## Liver metabolites of NOD mice after an early-life antibiotic pulse, sampled at four ages, and of C57 mice given their faeces

Non-obese diabetic (NOD) mice develop autoimmune diabetes spontaneously and are a standard model for type 1 diabetes. Here NOD pups received a single pulse of antibiotics between days 5 and 10 of life, or no antibiotics, and their livers were collected at 15, 23, 42 or 70 days of age. In a separate restoration arm, C57 mice received faecal material from antibiotic-treated or untreated NOD mice, to test whether the altered gut microbiota alone carries the effect. Liver extracts were methoximated and silylated, then profiled by comprehensive two-dimensional gas chromatography with time-of-flight mass spectrometry.

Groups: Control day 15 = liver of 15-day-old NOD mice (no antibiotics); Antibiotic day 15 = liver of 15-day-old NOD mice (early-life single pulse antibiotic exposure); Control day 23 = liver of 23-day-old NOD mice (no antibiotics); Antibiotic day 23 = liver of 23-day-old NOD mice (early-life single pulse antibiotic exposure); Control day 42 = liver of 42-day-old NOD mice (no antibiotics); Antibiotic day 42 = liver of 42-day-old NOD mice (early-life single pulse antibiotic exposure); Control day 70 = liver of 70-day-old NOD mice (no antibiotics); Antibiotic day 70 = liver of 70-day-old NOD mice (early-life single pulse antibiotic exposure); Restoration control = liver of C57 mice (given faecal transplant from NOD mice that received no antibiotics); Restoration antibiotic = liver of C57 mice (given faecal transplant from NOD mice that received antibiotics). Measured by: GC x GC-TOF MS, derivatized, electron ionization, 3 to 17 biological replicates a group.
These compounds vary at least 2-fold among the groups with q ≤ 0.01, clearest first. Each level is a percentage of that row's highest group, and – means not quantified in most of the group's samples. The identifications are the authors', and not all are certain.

Metabolite	Control day 15	Antibiotic day 15	Control day 23	Antibiotic day 23	Control day 42	Antibiotic day 42	Control day 70	Antibiotic day 70	Restoration control	Restoration antibiotic
Glucose 6-phosphate	2	1	15	4	6	2	19	19	69	100
Fructose 6-phosphate	1	1	12	4	4	3	25	22	93	100
2-Hydroxyglutaric acid	12	13	14	15	8	5	8	15	82	100
3-Phosphoglyceric acid	56	100	24	32	19	22	9	20	8	8
Putrescine	68	77	95	100	23	24	24	41	22	17
Isoleucine	58	63	56	42	67	100	58	62	54	47
Uridine	43	33	100	42	98	60	93	77	98	90
Glutaric acid	88	100	78	62	60	60	38	24	41	39
Creatine	100	66	47	42	38	27	37	22	46	36
Uracil	100	92	63	55	54	87	54	63	46	40
Glyceric acid	73	100	38	53	42	77	30	40	21	26
Phenylalanine	60	69	60	43	57	100	56	69	79	59
Tryptophan	49	60	68	33	71	100	54	65	93	73
Fumaric acid	100	88	88	61	69	83	59	34	50	48
Methionine	66	78	59	56	62	100	55	74	65	50
Arabitol	54	42	100	52	76	66	77	53	91	100

Glucose 6-phosphate and fructose 6-phosphate are far higher in the livers of the C57 faecal recipients than in any NOD group. Because these recipients differ in strain as well as treatment, and hexose phosphates are labile and sensitive to feeding state and time to freezing, this contrast should not be read as a microbiota effect alone. Among the NOD groups, putrescine is higher at days 15 and 23 than at days 42 and 70, and 3-phosphoglyceric acid peaks in 15-day-old antibiotic-exposed pups.